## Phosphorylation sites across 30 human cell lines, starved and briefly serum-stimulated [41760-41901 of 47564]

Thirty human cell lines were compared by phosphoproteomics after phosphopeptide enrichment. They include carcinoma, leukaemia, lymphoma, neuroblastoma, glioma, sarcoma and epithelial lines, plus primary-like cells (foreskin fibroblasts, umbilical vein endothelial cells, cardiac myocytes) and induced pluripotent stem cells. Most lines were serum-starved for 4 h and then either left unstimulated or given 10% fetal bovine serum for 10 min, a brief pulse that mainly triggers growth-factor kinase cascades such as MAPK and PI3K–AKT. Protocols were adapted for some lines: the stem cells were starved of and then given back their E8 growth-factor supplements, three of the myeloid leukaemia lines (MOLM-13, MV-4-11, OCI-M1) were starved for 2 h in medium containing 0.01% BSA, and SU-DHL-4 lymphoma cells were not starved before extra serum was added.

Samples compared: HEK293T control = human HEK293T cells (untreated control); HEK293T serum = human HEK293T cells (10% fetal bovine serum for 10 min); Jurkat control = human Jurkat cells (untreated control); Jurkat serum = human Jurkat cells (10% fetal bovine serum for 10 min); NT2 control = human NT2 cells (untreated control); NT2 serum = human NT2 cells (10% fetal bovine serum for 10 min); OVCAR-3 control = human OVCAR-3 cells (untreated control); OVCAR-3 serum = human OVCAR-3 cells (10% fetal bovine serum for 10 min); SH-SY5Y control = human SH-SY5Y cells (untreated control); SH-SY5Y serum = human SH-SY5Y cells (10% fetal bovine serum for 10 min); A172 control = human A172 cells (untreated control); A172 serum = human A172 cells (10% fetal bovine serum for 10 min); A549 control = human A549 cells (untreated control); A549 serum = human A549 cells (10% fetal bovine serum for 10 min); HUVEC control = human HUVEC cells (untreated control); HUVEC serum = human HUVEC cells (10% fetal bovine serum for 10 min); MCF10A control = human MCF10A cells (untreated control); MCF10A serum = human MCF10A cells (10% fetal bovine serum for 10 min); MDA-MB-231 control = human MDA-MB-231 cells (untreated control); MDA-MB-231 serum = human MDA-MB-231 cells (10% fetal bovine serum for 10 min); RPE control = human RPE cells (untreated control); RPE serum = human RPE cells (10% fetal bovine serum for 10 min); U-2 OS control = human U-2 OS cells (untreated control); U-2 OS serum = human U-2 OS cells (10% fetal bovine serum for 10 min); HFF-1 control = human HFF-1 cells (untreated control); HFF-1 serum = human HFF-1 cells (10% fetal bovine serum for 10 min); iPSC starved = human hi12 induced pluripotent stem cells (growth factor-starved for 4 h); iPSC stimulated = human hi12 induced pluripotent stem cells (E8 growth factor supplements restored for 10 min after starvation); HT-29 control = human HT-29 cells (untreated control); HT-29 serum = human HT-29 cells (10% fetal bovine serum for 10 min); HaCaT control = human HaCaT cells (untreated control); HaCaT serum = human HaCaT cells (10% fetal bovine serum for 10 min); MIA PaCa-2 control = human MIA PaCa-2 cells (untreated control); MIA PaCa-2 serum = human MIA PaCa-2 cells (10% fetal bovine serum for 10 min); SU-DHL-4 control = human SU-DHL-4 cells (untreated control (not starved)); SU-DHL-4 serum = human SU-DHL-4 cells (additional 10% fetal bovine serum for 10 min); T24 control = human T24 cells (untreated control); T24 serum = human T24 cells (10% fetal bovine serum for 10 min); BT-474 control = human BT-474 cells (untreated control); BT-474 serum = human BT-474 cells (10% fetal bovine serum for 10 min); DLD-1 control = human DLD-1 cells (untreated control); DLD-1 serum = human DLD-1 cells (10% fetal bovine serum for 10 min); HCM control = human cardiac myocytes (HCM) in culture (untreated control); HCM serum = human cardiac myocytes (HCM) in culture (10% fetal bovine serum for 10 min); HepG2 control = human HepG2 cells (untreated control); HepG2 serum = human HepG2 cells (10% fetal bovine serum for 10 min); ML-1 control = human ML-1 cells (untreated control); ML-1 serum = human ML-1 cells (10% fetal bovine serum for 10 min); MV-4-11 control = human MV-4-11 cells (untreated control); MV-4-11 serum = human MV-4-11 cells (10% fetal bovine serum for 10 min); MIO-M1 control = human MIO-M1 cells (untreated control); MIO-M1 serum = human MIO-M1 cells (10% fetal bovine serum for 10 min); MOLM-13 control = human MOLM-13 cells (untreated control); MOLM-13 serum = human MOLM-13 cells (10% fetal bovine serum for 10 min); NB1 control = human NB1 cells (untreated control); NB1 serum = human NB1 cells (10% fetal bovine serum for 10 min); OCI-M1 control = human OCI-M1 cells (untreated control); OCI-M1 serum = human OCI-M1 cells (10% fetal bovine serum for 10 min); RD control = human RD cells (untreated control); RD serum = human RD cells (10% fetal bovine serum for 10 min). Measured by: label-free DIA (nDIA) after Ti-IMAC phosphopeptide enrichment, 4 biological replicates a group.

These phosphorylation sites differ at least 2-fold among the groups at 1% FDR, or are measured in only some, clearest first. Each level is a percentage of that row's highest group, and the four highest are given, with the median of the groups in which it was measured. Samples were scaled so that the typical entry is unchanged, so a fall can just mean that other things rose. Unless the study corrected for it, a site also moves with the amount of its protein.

- L3MBTL3 S675 – Lethal(3)malignant brain tumor-like protein 3 [Q96JM7] | T24 serum (100), HFF-1 serum (90), HCM serum (79), MCF10A serum (70), median of 8 (27)
- MRPL24 S24 – Large ribosomal subunit protein uL24m [Q96A35] | OCI-M1 control (100), OCI-M1 serum (86), NT2 control (11), NT2 serum (9)
- MYCBP2 S1653 – E3 ubiquitin-protein ligase MYCBP2 [O75592] | MOLM-13 serum (100), MOLM-13 control (96), SU-DHL-4 serum (67), SU-DHL-4 control (65), median of 12 (51)
- CCSER1 S28 – Serine-rich coiled-coil domain-containing protein 1 [Q9C0I3] | BT-474 control (100), HT-29 control (55), BT-474 serum (33), HT-29 serum (13)
- PPWD1 S464 – Peptidylprolyl isomerase domain and WD repeat-containing protein 1 [Q96BP3] | MIA PaCa-2 control (100), HaCaT control (39), HaCaT serum (15), MIA PaCa-2 serum (15), median of 6 (15)
- SH3BP4 T641 – SH3 domain-binding protein 4 [Q9P0V3] | HCM control (100), HCM serum (81), HFF-1 serum (49), HFF-1 control (5)
- DST T4510 – Dystonin [Q03001] | HFF-1 control (100), HFF-1 serum (5)
- AIFM1 S118 – Apoptosis-inducing factor 1, mitochondrial [O95831] | Jurkat control (100), Jurkat serum (5)
- SNX33 S54 – Sorting nexin-33 [Q8WV41] | HFF-1 serum (100), HFF-1 control (7)
- PCYT1B S322 – Choline-phosphate cytidylyltransferase B [Q9Y5K3] | NT2 control (100), NT2 serum (39), RD control (11), RD serum (10)
- SETD1A T256 – Histone-lysine N-methyltransferase SETD1A [O15047] | HEK293T control (100), MV-4-11 serum (61), MV-4-11 control (36), HEK293T serum (8)
- RICTOR S1280 – Rapamycin-insensitive companion of mTOR [Q6R327] | OVCAR-3 control (100), SH-SY5Y serum (63), NB1 serum (38), OVCAR-3 serum (33), median of 6 (33)
- RABGAP1 S287 – Rab GTPase-activating protein 1 [Q9Y3P9] | SH-SY5Y control (100), SH-SY5Y serum (68), OCI-M1 serum (53), OCI-M1 control (9)
- ADAM17 S718 – Disintegrin and metalloproteinase domain-containing protein 17 [P78536] | RD serum (100), RD control (72), MOLM-13 serum (33), DLD-1 control (21), median of 6 (21)
- SNX15 S157 – Sorting nexin-15 [Q9NRS6] | HFF-1 serum (100), HFF-1 control (6)
- BCAR3 T72 – Breast cancer anti-estrogen resistance protein 3 [O75815] | MIO-M1 control (100), T24 control (72), MIO-M1 serum (67), RD serum (58), median of 14 (16)
- TBC1D4 S648 – TBC1 domain family member 4 [O60343] | MDA-MB-231 control (100), NT2 control (70), iPSC starved (63), DLD-1 control (29), median of 8 (17)
- KHDRBS1 S58 – KH domain-containing, RNA-binding, signal transduction-associated protein 1 [Q07666] | SU-DHL-4 control (100), HEK293T control (91), SU-DHL-4 serum (89), SH-SY5Y control (87), median of 60 (52)
- PTPN12 S397 – Tyrosine-protein phosphatase non-receptor type 12 [Q05209] | HCM serum (100), HCM control (42), HFF-1 serum (15), HFF-1 control (10)
- SPTBN2 S2254 – Spectrin beta chain, non-erythrocytic 2 [O15020] | MCF10A control (100), MCF10A serum (43), OVCAR-3 serum (9), OVCAR-3 control (8)
- MFSD4B Y486 – Sodium-dependent glucose transporter 1 [Q5TF39] | OVCAR-3 serum (100), OVCAR-3 control (8)
- NACAD T603 – NAC-alpha domain-containing protein 1 [O15069] | NB1 control (100), NB1 serum (96), SH-SY5Y serum (27), SH-SY5Y control (18)
- SRRM3 S567 – Serine/arginine repetitive matrix protein 3 [A6NNA2] | NB1 serum (100), NB1 control (93), SH-SY5Y control (35), SH-SY5Y serum (25)
- FAM83H Y1032 – Protein FAM83H [Q6ZRV2] | HT-29 control (100), HT-29 serum (15), BT-474 control (14), BT-474 serum (7)
- TAF9B T193 – Transcription initiation factor TFIID subunit 9B [Q9HBM6] | NB1 control (100), NB1 serum (8)
- CDC42BPA S643 – Serine/threonine-protein kinase MRCK alpha [Q5VT25] | HUVEC serum (100), HUVEC control (58), HCM serum (42), RD control (41), median of 6 (41)
- MTCL1 T251 and/or S253 – Microtubule cross-linking factor 1 [Q9Y4B5] | T24 serum (100), T24 control (65), OVCAR-3 control (28), OVCAR-3 serum (8)
- SDCBP Y56 – Syntenin-1 [O00560] | OCI-M1 serum (100), OCI-M1 control (81), MOLM-13 serum (72), MOLM-13 control (44), median of 6 (44)
- SPTBN2 S2199 – Spectrin beta chain, non-erythrocytic 2 [O15020] | NT2 control (100), NT2 serum (62), NB1 serum (27), iPSC starved (13), median of 6 (13)
- CLCC1 S156 – Chloride channel CLIC-like protein 1 [Q96S66] | ML-1 serum (100), ML-1 control (86), OCI-M1 serum (71), HCM serum (69), median of 12 (61)
- DPH1 T215 – 2-(3-amino-3-carboxypropyl)histidine synthase subunit 1 [Q9BZG8] | OVCAR-3 serum (100), OVCAR-3 control (99), Jurkat serum (63), MV-4-11 serum (51), median of 12 (43)
- GDF15 S72 – Growth/differentiation factor 15 [Q99988] | HepG2 control (100), HepG2 serum (77), HFF-1 serum (30), HFF-1 control (27), median of 6 (27)
- ATRX S60 – Transcriptional regulator ATRX [P46100] | SH-SY5Y serum (100), SH-SY5Y control (82), BT-474 serum (67), T24 serum (65), median of 20 (32)
- CAMSAP3 S408 – Calmodulin-regulated spectrin-associated protein 3 [Q9P1Y5] | BT-474 control (100), BT-474 serum (89), DLD-1 control (29), DLD-1 serum (11)
- GPCPD1 T177 – Glycerophosphocholine phosphodiesterase GPCPD1 [Q9NPB8] | MDA-MB-231 serum (100), A172 serum (21), MDA-MB-231 control (21), A172 control (6)
- CD7 T232 – T-cell antigen CD7 [P09564] | HepG2 serum (100), HepG2 control (69), Jurkat control (13), Jurkat serum (6)
- ZNF70 S21 – Zinc finger protein 70 [Q9UC06] | U-2 OS serum (100), SH-SY5Y serum (73), U-2 OS control (49), SH-SY5Y control (7)
- PPP1R16A Y434 – Protein phosphatase 1 regulatory subunit 16A [Q96I34] | MIO-M1 control (100), BT-474 control (18), NB1 serum (15), MIO-M1 serum (12), median of 6 (12)
- TMX2 T285 – Thioredoxin-related transmembrane protein 2 [Q9Y320] | OVCAR-3 serum (100), OVCAR-3 control (5)
- CEP170 T840 – Centrosomal protein of 170 kDa [Q5SW79] | HCM control (100), HCM serum (5)
- NONO T373 – Non-POU domain-containing octamer-binding protein [Q15233] | RD control (100), HUVEC serum (79), MIA PaCa-2 control (66), HUVEC control (60), median of 8 (58)
- PPFIA3 S1127 – Liprin-alpha-3 [O75145] | NB1 control (100), NB1 serum (68), MV-4-11 serum (9), MV-4-11 control (9)
- CCDC9 S530 – Coiled-coil domain-containing protein 9 [Q9Y3X0] | OCI-M1 serum (100), OCI-M1 control (53), MOLM-13 control (48), MOLM-13 serum (38), median of 10 (22)
- TMEM201 S443 – Transmembrane protein 201 [Q5SNT2] | BT-474 control (100), BT-474 serum (66), HEK293T control (38), HEK293T serum (12)
- SPATA7 S341 – Spermatogenesis-associated protein 7 [Q9P0W8] | U-2 OS serum (100), U-2 OS control (9)
- BUD13 T255 – BUD13 homolog [Q9BRD0] | RD serum (100), MDA-MB-231 control (86), MDA-MB-231 serum (74), RD control (60), median of 8 (55)
- PCDH8 S900 – Protocadherin-8 [O95206] | NB1 serum (100), NB1 control (70), NT2 serum (22), NT2 control (6)
- CAMSAP2 T1426 – Calmodulin-regulated spectrin-associated protein 2 [Q08AD1] | HaCaT control (100), HaCaT serum (7)
- CARMIL1 T912 – F-actin-uncapping protein LRRC16A [Q5VZK9] | MDA-MB-231 serum (100), MDA-MB-231 control (65), SH-SY5Y serum (17), SH-SY5Y control (8)
- BAZ1B T300 – Tyrosine-protein kinase BAZ1B [Q9UIG0] | MOLM-13 serum (100), MOLM-13 control (49), OCI-M1 serum (14), OCI-M1 control (6)
- NECTIN2 T390 – Nectin-2 [Q92692] | MIA PaCa-2 control (100), RPE serum (48), MIA PaCa-2 serum (41), RPE control (15), median of 6 (15)
- SSB S163 – Lupus La protein [P05455] | MOLM-13 serum (100), MOLM-13 control (5)
- FAT2 Y4174 – Protocadherin Fat 2 [Q9NYQ8] | OVCAR-3 serum (100), MCF10A serum (39), OVCAR-3 control (31), HaCaT serum (19), median of 6 (19)
- ANKRD17 S2213 – Ankyrin repeat domain-containing protein 17 [O75179] | OVCAR-3 control (100), OVCAR-3 serum (58), HCM serum (11), HCM control (7)
- ADGRL2 Y1372 – Adhesion G protein-coupled receptor L2 [O95490] | RD control (100), RD serum (83), SH-SY5Y serum (5), SH-SY5Y control (5)
- TBC1D1 S525 – TBC1 domain family member 1 [Q86TI0] | HEK293T serum (100), HEK293T control (6)
- LMTK2 S561 – Serine/threonine-protein kinase LMTK2 [Q8IWU2] | A172 control (100), A172 serum (3)
- NSF S106 – Vesicle-fusing ATPase [P46459] | SU-DHL-4 serum (100), SU-DHL-4 control (89), OVCAR-3 control (29), MIA PaCa-2 control (23), median of 6 (23)
- HOMER3 S141 – Homer protein homolog 3 [Q9NSC5] | HCM serum (100), RPE serum (72), HFF-1 control (57), HFF-1 serum (54), median of 10 (42)
- DGKA T354 – Diacylglycerol kinase alpha [P23743] | HCM control (100), HFF-1 control (89), HCM serum (22), HFF-1 serum (21), median of 8 (17)
- NHS Y1193 – Actin remodeling regulator NHS [Q6T4R5] | A549 serum (100), A549 control (65), RPE serum (37), DLD-1 control (20), median of 6 (20)
- CDC6 S419 – Cell division control protein 6 homolog [Q99741] | OCI-M1 control (100), iPSC starved (87), iPSC stimulated (86), OCI-M1 serum (33), median of 6 (33)
- KDM4B S978 – Lysine-specific demethylase 4B [O94953] | SU-DHL-4 serum (100), SU-DHL-4 control (51), OCI-M1 control (44), MV-4-11 serum (24), median of 8 (20)
- EPB41L1 S735 – Band 4.1-like protein 1 [Q9H4G0] | HaCaT control (100), HaCaT serum (50), HT-29 control (39), HT-29 serum (28), median of 6 (28)
- PJA1 T385 – E3 ubiquitin-protein ligase Praja-1 [Q8NG27] | OVCAR-3 serum (100), MCF10A control (62), A172 serum (47), MCF10A serum (11), median of 6 (11)
- SLC1A5 Y485 – Neutral amino acid transporter B(0) [Q15758] | HepG2 serum (100), HepG2 control (93), OVCAR-3 control (15), OVCAR-3 serum (14)
- ATP6V0A2 S513 – V-type proton ATPase 116 kDa subunit a 2 [Q9Y487] | ML-1 control (100), MCF10A serum (87), MCF10A control (74), ML-1 serum (61), median of 10 (20)
- PKP2 S833 – Plakophilin-2 [Q99959] | HepG2 control (100), HepG2 serum (78), HT-29 serum (38), HT-29 control (11)
- NIPBL T746 – Nipped-B-like protein [Q6KC79] | SU-DHL-4 control (100), HaCaT control (80), SU-DHL-4 serum (70), HaCaT serum (68), median of 6 (68)
- EHHADH S718 – Peroxisomal bifunctional enzyme [Q08426] | HepG2 control (100), HepG2 serum (67), DLD-1 control (22), A549 serum (12), median of 6 (12)
- GLIS1 S442 – Zinc finger protein GLIS1 [Q8NBF1] | RPE control (100), RPE serum (65), HCM serum (10), HCM control (7)
- EPS8L1 S118 – Epidermal growth factor receptor kinase substrate 8-like protein 1 [Q8TE68] | HT-29 control (100), HT-29 serum (84), MCF10A serum (13), MCF10A control (12)
- CEP350 S1275 – Centrosome-associated protein 350 [Q5VT06] | MOLM-13 serum (100), OCI-M1 serum (47), OVCAR-3 serum (44), MOLM-13 control (39), median of 8 (32)
- DIDO1 T1288 – Death-inducer obliterator 1 [Q9BTC0] | HT-29 control (100), HT-29 serum (6)
- ABCE1 T550 – ATP-binding cassette sub-family E member 1 [P61221] | A549 serum (100), A549 control (49), HaCaT control (47), SH-SY5Y serum (34), median of 12 (27)
- STRN3 S520 – Striatin-3 [Q13033] | ML-1 control (100), ML-1 serum (88), BT-474 serum (64), BT-474 control (64), median of 12 (22)
- RICTOR Y257 – Rapamycin-insensitive companion of mTOR [Q6R327] | HEK293T serum (100), HEK293T control (7)
- CEP250 S2179 – Centrosome-associated protein CEP250 [Q9BV73] | SU-DHL-4 serum (100), SU-DHL-4 control (68), HEK293T serum (54), HEK293T control (39), median of 10 (20)
- CDK12 T1202 – Cyclin-dependent kinase 12 [Q9NYV4] | OCI-M1 serum (100), OCI-M1 control (69), RD control (35), RD serum (5)
- PDE4A S350 – 3',5'-cyclic-AMP phosphodiesterase 4A [P27815] | HEK293T serum (100), HEK293T control (12)
- CCT5 S3 – T-complex protein 1 subunit epsilon [P48643] | MOLM-13 serum (100), SU-DHL-4 control (99), SU-DHL-4 serum (92), MOLM-13 control (77), median of 10 (59)
- LZTS1 S140 – Leucine zipper putative tumor suppressor 1 [Q9Y250] | RD serum (100), RD control (82), SH-SY5Y serum (38), SH-SY5Y control (36), median of 6 (36)
- CDC42BPB T858 – Serine/threonine-protein kinase MRCK beta [Q9Y5S2] | HepG2 control (100), HCM control (92), HCM serum (58), HepG2 serum (42), median of 12 (30)
- PRP4K S387 – Serine/threonine-protein kinase PRP4 homolog [Q13523] | SH-SY5Y control (100), HEK293T control (98), SH-SY5Y serum (31), HEK293T serum (6)
- GIMAP4 T14 – GTPase IMAP family member 4 [Q9NUV9] | HUVEC serum (100), HUVEC control (58), Jurkat serum (21), Jurkat control (19)
- COL17A1 S50 – Collagen alpha-1(XVII) chain [Q9UMD9] | HaCaT serum (100), HaCaT control (90), MCF10A serum (50), MCF10A control (18)
- PSMD7 T186 – 26S proteasome non-ATPase regulatory subunit 7 [P51665] | ML-1 control (100), RD serum (86), RD control (62), ML-1 serum (19), median of 6 (19)
- FARP1 S503 – FERM, ARHGEF and pleckstrin domain-containing protein 1 [Q9Y4F1] | HFF-1 serum (100), BT-474 control (43), HFF-1 control (40), BT-474 serum (33), median of 10 (26)
- NUMA1 S479 – Nuclear mitotic apparatus protein 1 [Q14980] | RD control (100), RD serum (81), SU-DHL-4 control (54), T24 serum (47), median of 14 (30)
- GPR183 S343 – G-protein coupled receptor 183 [P32249] | ML-1 control (100), ML-1 serum (63), MOLM-13 control (56), MOLM-13 serum (47), median of 6 (47)
- CEP170B S340 – Centrosomal protein of 170 kDa protein B [Q9Y4F5] | HaCaT serum (100), HaCaT control (99), HUVEC control (90), BT-474 control (85), median of 24 (38)
- SAMD14 T198 – Sterile alpha motif domain-containing protein 14 [Q8IZD0] | HFF-1 control (100), HFF-1 serum (78), SH-SY5Y control (43), SH-SY5Y serum (23), median of 6 (23)
- AFF4 S686 – AF4/FMR2 family member 4 [Q9UHB7] | MDA-MB-231 serum (100), A172 control (19), A172 serum (14), MDA-MB-231 control (3)
- USP11 S584 – Ubiquitin carboxyl-terminal hydrolase 11 [P51784] | NT2 serum (100), HepG2 serum (73), HepG2 control (70), MV-4-11 control (29), median of 8 (26)
- SMG1 Y1976 – Serine/threonine-protein kinase SMG1 [Q96Q15] | HepG2 control (100), HepG2 serum (54), MCF10A control (35), MCF10A serum (7)
- PDE3A S575 – cGMP-inhibited 3',5'-cyclic phosphodiesterase 3A [Q14432] | ML-1 serum (100), ML-1 control (77), NB1 control (19), NB1 serum (11)
- SESN2 S271 – Sestrin-2 [P58004] | SU-DHL-4 control (100), NT2 serum (50), SU-DHL-4 serum (34), HEK293T serum (19), median of 6 (19)
- HLA-H S359 – Putative HLA class I histocompatibility antigen, alpha chain H [P01893] | MOLM-13 control (100), MOLM-13 serum (82), RD control (16), RD serum (12)
- KMT2A T163 – Histone-lysine N-methyltransferase 2A [Q03164] | SH-SY5Y serum (100), SH-SY5Y control (92), U-2 OS control (25), U-2 OS serum (17)
- ELAVL1 S48 – ELAV-like protein 1 [Q15717] | MOLM-13 serum (100), MOLM-13 control (91), SU-DHL-4 control (79), MV-4-11 serum (72), median of 10 (62)
- SHB S445 – SH2 domain-containing adapter protein B [Q15464] | HCM serum (100), HCM control (55), MDA-MB-231 control (42), RD control (39), median of 8 (24)
- RACGAP1 S154 – Rac GTPase-activating protein 1 [Q9H0H5] | MIA PaCa-2 control (100), MIA PaCa-2 serum (92), HEK293T serum (64), MDA-MB-231 serum (29), median of 12 (23)
- AKAP9 S1641 – A-kinase anchor protein 9 [Q99996] | MIO-M1 serum (100), MIO-M1 control (8)
- DMWD T115 – Dystrophia myotonica WD repeat-containing protein [Q09019] | HFF-1 serum (100), RPE serum (90), HFF-1 control (72), ML-1 serum (28), median of 8 (24)
- CNNM1 T821 – Metal transporter CNNM1 [Q9NRU3] | ML-1 control (100), ML-1 serum (10)
- EPHX2 S370 – Bifunctional epoxide hydrolase 2 [P34913] | Jurkat serum (100), Jurkat control (93), A549 control (47), HepG2 control (45), median of 8 (35)
- CEP131 S417 – Centrosomal protein of 131 kDa [Q9UPN4] | U-2 OS serum (100), U-2 OS control (78), iPSC starved (43), NT2 control (38), median of 8 (29)
- SEC24A T225 – Protein transport protein Sec24A [O95486] | OVCAR-3 control (100), NB1 control (54), NB1 serum (44), OVCAR-3 serum (36), median of 10 (21)
- COBLL1 T454 – Cordon-bleu protein-like 1 [Q53SF7] | HFF-1 control (100), HepG2 serum (65), HFF-1 serum (11), HepG2 control (7)
- DAGLB S574 – Diacylglycerol lipase-beta [Q8NCG7] | HCM serum (100), BT-474 serum (95), MV-4-11 control (75), BT-474 control (71), median of 8 (69)
- ESYT3 S591 and/or Y593 and/or T594 – Extended synaptotagmin-3 [A0FGR9] | ML-1 serum (100), ML-1 control (49), RD serum (23), RD control (18)
- KDM6B Y1622 – Lysine-specific demethylase 6B [O15054] | MV-4-11 serum (100), MV-4-11 control (63), SU-DHL-4 control (8), SU-DHL-4 serum (6)
- EIF4G3 S164 – Eukaryotic translation initiation factor 4 gamma 3 [O43432] | HFF-1 serum (100), ML-1 control (99), RD serum (97), MDA-MB-231 control (78), median of 20 (29)
- DOT1L S816 – Histone-lysine N-methyltransferase, H3 lysine-79 specific [Q8TEK3] | A549 serum (100), RD control (60), RD serum (58), T24 serum (29), median of 6 (29)
- HOOK3 S3 – Protein Hook homolog 3 [Q86VS8] | MCF10A serum (100), HUVEC control (94), HUVEC serum (70), T24 control (52), median of 6 (52)
- ZNF318 T1968 – Zinc finger protein 318 [Q5VUA4] | NT2 serum (100), NT2 control (5)
- KNTC1 S1554 – Kinetochore-associated protein 1 [P50748] | SH-SY5Y serum (100), SU-DHL-4 serum (11), SH-SY5Y control (7), SU-DHL-4 control (4)
- PRRC2B T919 – Protein PRRC2B [Q5JSZ5] | OVCAR-3 control (100), NT2 control (58), BT-474 serum (48), NT2 serum (42), median of 10 (37)
- CKAP2L S745 – Cytoskeleton-associated protein 2-like [Q8IYA6] | Jurkat control (100), Jurkat serum (77), SU-DHL-4 serum (67), NB1 serum (65), median of 16 (35)
- EPS15L1 S377 – Epidermal growth factor receptor substrate 15-like 1 [Q9UBC2] | ML-1 serum (100), ML-1 control (100), MDA-MB-231 control (65), MDA-MB-231 serum (63), median of 26 (50)
- CASC3 S339 – Protein CASC3 [O15234] | A549 serum (100), NT2 serum (45), NT2 control (35), A549 control (3)
- OTUD6B S293 – Deubiquitinase OTUD6B [Q8N6M0] | OCI-M1 control (100), OCI-M1 serum (34), MOLM-13 control (12), MOLM-13 serum (9)
- CNKSR2 S930 – Connector enhancer of kinase suppressor of ras 2 [Q8WXI2] | MIO-M1 serum (100), MIO-M1 control (4)
- RBM15 S105 – RNA-binding protein 15 [Q96T37] | SH-SY5Y control (100), SH-SY5Y serum (76), HEK293T control (50), HEK293T serum (7)
- HAUS4 S8 – HAUS augmin-like complex subunit 4 [Q9H6D7] | MOLM-13 control (100), Jurkat serum (90), Jurkat control (69), NB1 control (52), median of 6 (52)
- ANLN T472 – Anillin [Q9NQW6] | HaCaT control (100), HaCaT serum (49), MIO-M1 control (23), MIO-M1 serum (4)
- ELL S175 – RNA polymerase II elongation factor ELL [P55199] | HaCaT control (100), HaCaT serum (43), OVCAR-3 serum (16), OVCAR-3 control (10)
- USP42 S483 – Ubiquitin carboxyl-terminal hydrolase 42 [Q9H9J4] | SH-SY5Y control (100), NT2 control (96), NT2 serum (90), SU-DHL-4 control (80), median of 12 (38)
- ZEB2 Y166 – Zinc finger E-box-binding homeobox 2 [O60315] | MOLM-13 serum (100), MOLM-13 control (4)
- KMT2D S2361 – Histone-lysine N-methyltransferase 2D [O14686] | HaCaT serum (100), HaCaT control (67), MOLM-13 serum (19), MOLM-13 control (18)
- PRRC2B S1826 – Protein PRRC2B [Q5JSZ5] | RD control (100), RD serum (68), HT-29 control (33), BT-474 serum (25), median of 8 (23)
- LRAT S38 – Lecithin retinol acyltransferase [O95237] | iPSC stimulated (100), iPSC starved (96), NT2 control (25), NT2 serum (19)
- CASS4 Y174 – Cas scaffolding protein family member 4 [Q9NQ75] | RPE serum (100), MV-4-11 control (69), RPE control (53), MV-4-11 serum (52), median of 8 (46)
- KCTD16 T341 – BTB/POZ domain-containing protein KCTD16 [Q68DU8] | HUVEC control (100), HUVEC serum (92), HFF-1 control (40), HCM control (30), median of 10 (21)
- IVNS1ABP S322 – Influenza virus NS1A-binding protein [Q9Y6Y0] | SU-DHL-4 serum (100), SU-DHL-4 control (65), OVCAR-3 serum (55), OVCAR-3 control (5)
- ALMS1 S3113 – Centrosome-associated protein ALMS1 [Q8TCU4] | NB1 control (100), NB1 serum (100), ML-1 serum (43), ML-1 control (33), median of 8 (30)
- TRAF4 T422 – TNF receptor-associated factor 4 [Q9BUZ4] | RD serum (100), RD control (5)
- HSP90B2P S158 – Putative endoplasmin-like protein [Q58FF3] | HUVEC control (100), ML-1 serum (84), ML-1 control (62), HFF-1 control (59), median of 14 (31)
- XRN2 S451 – 5'-3' exoribonuclease 2 [Q9H0D6] | HT-29 serum (100), iPSC starved (98), HT-29 control (96), DLD-1 control (61), median of 16 (29)
- ARL6IP4 T48 – ADP-ribosylation factor-like protein 6-interacting protein 4 [Q66PJ3] | MDA-MB-231 serum (100), BT-474 serum (84), HT-29 serum (35), RPE serum (20), median of 8 (17)
- CGNL1 S1121 – Cingulin-like protein 1 [Q0VF96] | iPSC stimulated (100), iPSC starved (82), NT2 serum (27), NT2 control (23), median of 8 (23)
- PAK1 S156 – Serine/threonine-protein kinase PAK 1 [Q13153] | RD control (100), NB1 serum (59), A549 control (48), A549 serum (19), median of 6 (19)